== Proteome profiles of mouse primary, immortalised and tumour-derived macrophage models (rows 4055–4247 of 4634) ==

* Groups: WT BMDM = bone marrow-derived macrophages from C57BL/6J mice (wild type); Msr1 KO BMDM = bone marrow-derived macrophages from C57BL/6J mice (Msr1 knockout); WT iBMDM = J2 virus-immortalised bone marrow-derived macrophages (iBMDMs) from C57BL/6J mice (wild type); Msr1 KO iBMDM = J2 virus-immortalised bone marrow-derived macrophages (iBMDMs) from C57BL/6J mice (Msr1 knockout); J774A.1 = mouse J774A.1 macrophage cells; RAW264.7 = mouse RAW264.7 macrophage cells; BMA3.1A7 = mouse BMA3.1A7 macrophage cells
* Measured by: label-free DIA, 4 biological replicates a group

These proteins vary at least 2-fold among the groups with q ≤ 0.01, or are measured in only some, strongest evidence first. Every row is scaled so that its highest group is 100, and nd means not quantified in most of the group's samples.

Gene,WT BMDM,Msr1 KO BMDM,WT iBMDM,Msr1 KO iBMDM,J774A.1,RAW264.7,BMA3.1A7
Cltc,97,100,63,76,78,77,45
Cdca2,nd,nd,41,95,100,36,74
Mtfp1,nd,nd,73,100,26,36,76
Fnbp4,44,41,100,73,58,60,51
Znf207,46,38,50,42,47,31,100
Mtm1,100,81,29,30,nd,39,nd
Trappc5,100,91,55,94,81,60,42
Yif1b,60,100,63,52,37,63,54
Abhd10,75,33,76,100,35,47,nd
Rbfa,nd,nd,82,100,38,76,85
Q8C708,100,85,nd,45,41,39,nd
Wdfy3,100,84,39,34,43,46,66
Araf,56,64,58,67,36,100,42
Ncapg2,nd,nd,27,56,80,44,100
Dennd6a,100,88,60,60,43,53,43
Man1b1,100,95,60,97,64,38,71
Scfd2,44,38,75,100,42,59,41
Sec16a,86,100,50,48,48,64,80
Abcf3,51,57,100,91,47,58,72
Fam120c,nd,nd,70,27,nd,100,78
Vhl,nd,nd,29,43,41,100,nd
Q80X32,100,91,86,30,77,92,72
Cdc27,nd,nd,55,31,78,52,100
Pdcl3,51,63,42,69,81,45,100
Hdhd5,40,54,56,36,100,68,54
Rab9a,95,93,100,74,52,42,43
Arid2,46,43,50,50,100,34,84
Rnf41,nd,nd,62,61,26,100,nd
Chm,45,84,100,77,37,38,94
Sh2b2,nd,nd,100,73,nd,73,31
Myh10,60,100,44,40,72,70,34
Gtf2b,49,47,74,87,100,75,52
Stx3,97,51,100,39,47,56,37
Rab29,nd,nd,75,93,100,29,nd
Tmed10,69,71,62,82,100,86,49
Fastkd2,nd,nd,85,100,97,47,33
Phf20,nd,nd,47,54,100,30,30
Snf8,100,86,52,49,44,68,41
Aplp2,94,100,nd,41,45,nd,nd
Rngtt,77,75,71,58,41,82,100
Ciao3,36,38,92,44,48,100,60
Pank4,88,100,93,80,72,97,30
Slc25a45,60,100,39,nd,91,38,47
Cherp,45,48,65,65,63,57,100
Mzt2,nd,nd,95,67,76,100,43
Psmc3ip,nd,nd,100,nd,37,75,nd
Rpn2,55,59,62,73,100,70,46
Cd86,nd,nd,88,100,49,nd,29
Ttk,nd,nd,55,87,99,31,100
Arid4a,nd,nd,45,33,84,71,100
Znf385a,67,39,100,72,89,43,70
Rin3,96,100,39,52,38,48,97
H2-Q8,nd,nd,nd,nd,100,27,nd
H2-K1,nd,nd,nd,nd,100,42,nd
Zc3h8,nd,nd,85,31,nd,nd,100
Trmt61a,nd,nd,100,72,42,75,100
Tbc1d9b,100,81,49,49,44,92,nd
Tbc1d25,nd,nd,99,83,nd,100,25
Tsc22d4,65,84,66,31,31,39,100
Nsl1,nd,nd,80,53,100,40,38
Rad51,nd,nd,54,100,78,25,61
Gcdh,59,61,100,91,59,39,45
Gtf2h1,nd,nd,100,76,nd,36,93
Zfyve1,100,nd,77,25,nd,67,nd
Slc6a6,41,43,100,89,80,85,77
Scaf1,34,54,57,79,100,67,79
Fdx1,29,40,100,90,72,73,85
Dido1,50,46,61,54,100,53,98
Top3b,46,51,78,66,40,100,77
Nfix,nd,nd,100,nd,nd,26,nd
Nsmce2,40,65,100,50,66,45,97
Hps5,nd,100,42,38,32,59,nd
Rb1cc1,81,100,44,28,69,72,45
Jak1,86,100,43,56,86,54,52
Pptc7,nd,50,86,100,58,45,38
Fmn1,62,60,79,26,42,100,nd
Rad51ap1,nd,nd,57,99,100,49,58
Fbxl20,97,50,100,69,62,70,34
Rab4b,57,77,62,33,78,100,46
Desi1,30,27,46,33,nd,44,100
Mettl3,nd,nd,55,55,33,74,100
Nav1,nd,nd,31,49,46,71,100
Cactin,37,nd,86,93,97,72,100
Siva1,nd,nd,45,100,82,53,nd
Sts,89,100,35,37,nd,nd,nd
Minpp1,nd,nd,63,100,43,45,nd
Ireb2,55,78,75,100,65,70,35
Tsen15,nd,nd,78,100,53,49,84
Alyref,62,77,44,44,83,55,100
Pom121,48,54,70,100,83,53,86
Tma16,34,33,54,70,51,44,100
Ate1,52,74,100,80,47,94,47
Arrdc1,67,100,40,41,57,41,41
Gatd1,52,47,64,56,100,98,33
Hdhd2,58,72,94,90,42,87,100
Thap11,45,nd,46,56,100,40,44
Bhlhe41,nd,nd,86,100,39,92,nd
Smarca2,30,32,100,36,58,44,29
Pum1,43,50,66,57,64,52,100
Mccc2,43,45,85,88,51,100,55
Tmem230,72,72,100,99,48,83,36
Ptpn11,69,70,86,63,48,100,70
Blm,nd,nd,30,78,100,33,56
Me1,46,44,42,37,64,51,100
Kctd5,nd,nd,100,99,50,40,nd
Ttl,55,76,100,45,34,63,87
Bbx,nd,nd,34,28,59,80,100
Smc6,64,37,62,66,100,88,93
Irf3,62,65,84,57,44,82,100
Pip4p2,100,91,70,82,42,35,nd
Nepro,nd,nd,86,100,49,29,43
Znhit3,nd,nd,43,100,45,29,nd
Ep300,73,83,53,37,100,57,60
Tmem41b,75,100,49,73,93,46,84
Tiprl,80,50,74,45,54,100,32
Sf3b4,38,66,63,56,100,48,76
Ergic1,72,83,70,100,98,48,84
Znf865,nd,nd,43,59,82,29,100
Msmo1,56,56,45,60,100,31,83
Gabpa,nd,nd,82,80,63,100,34
Znf687,nd,nd,90,48,75,88,100
Trmt10c,50,47,75,100,39,48,64
DSCC1,nd,nd,61,53,100,38,28
Nabp2,42,40,100,68,83,88,81
Ppox,46,54,38,43,100,38,35
Ascc2,77,84,50,88,54,100,46
Sar1b,83,97,100,95,74,92,43
Meaf6,52,55,37,51,100,47,57
Pfdn2,56,42,85,43,44,45,100
Mtfr1l,100,79,66,42,55,77,29
Znf598,42,41,72,54,89,100,100
Pef1,38,76,47,80,100,72,36
Coa5,nd,nd,28,60,100,nd,nd
Smpd2,82,100,82,91,nd,42,27
Ankrd52,49,41,34,74,48,42,100
Sfswap,38,46,85,91,100,87,89
Alg2,82,95,84,100,56,61,33
Nek9,61,66,61,60,67,100,44
Nsmce1,nd,nd,35,72,100,66,45
Ankrd40,nd,nd,32,36,nd,28,100
Rabgap1,100,93,77,58,55,86,50
Sirt6,nd,nd,30,40,nd,100,nd
Suv39h2,nd,nd,32,75,100,60,nd
Spryd4,49,49,100,62,87,36,53
Fiz1,50,37,72,62,94,52,100
Ndufa9,46,60,100,91,84,82,49
Gpr108,81,nd,nd,44,100,73,nd
Clec6a,100,45,nd,nd,nd,nd,nd
Zc3h3,72,35,100,80,50,82,76
Sag,100,67,nd,nd,35,nd,nd
Mrpl49,40,nd,88,100,86,53,52
Men1,nd,nd,51,71,100,35,nd
Mlf2,75,75,68,100,98,41,61
Pias4,nd,nd,78,28,nd,57,100
Pi4ka,100,88,54,74,42,58,50
Mrrf,nd,33,100,94,49,78,45
Cpne2,100,80,nd,nd,48,34,nd
Prmt3,42,nd,100,100,76,81,83
Tec,98,94,99,88,100,38,nd
Kdm3a,nd,nd,100,62,33,56,64
Tp53bp1,47,41,100,61,52,62,62
Mplkip,nd,nd,100,91,29,87,nd
Abcb7,43,55,75,100,74,66,92
Ptpn7,86,87,54,50,100,93,98
Crip1,89,65,nd,nd,40,100,nd
Mcat,50,46,100,87,92,72,60
Mrpl33,50,43,94,100,83,67,42
Mfap1a/Mfap1b,50,49,82,85,100,62,79
Kif1b,100,98,33,38,30,56,nd
Sestd1,43,67,100,44,63,58,37
Cdc45,nd,nd,63,100,29,32,nd
Bcap29,67,62,76,100,54,61,49
Arih1,46,44,84,100,55,96,61
Clasp1,47,46,54,100,58,66,95
Slc25a12,93,94,100,93,66,90,46
Aasdhppt,nd,nd,66,100,67,53,47
Cnot8,nd,nd,81,100,48,47,39
Cdk2ap1/Cdk2ap2,40,nd,61,nd,nd,nd,100
Nt5c2,85,100,83,60,45,54,83
Rps6kc1,100,nd,45,34,43,48,nd
Eef1akmt4,nd,99,69,99,41,49,100
Hbs1l,100,59,50,59,33,83,55
Rhot2,53,34,73,67,100,75,34
Arf4,97,98,100,98,48,76,65
Parp12,100,91,43,41,89,63,59
Cox6c,100,59,83,81,92,71,38
Cdk8,nd,nd,100,98,29,35,nd
Rpl34,75,68,49,50,58,44,100
Fry,100,95,nd,nd,nd,28,nd
Mrpl43,56,49,85,100,79,61,58
Gpam,nd,nd,82,100,46,32,58
Mon2,95,100,47,54,34,40,50
Dlgap4,52,56,60,45,57,35,100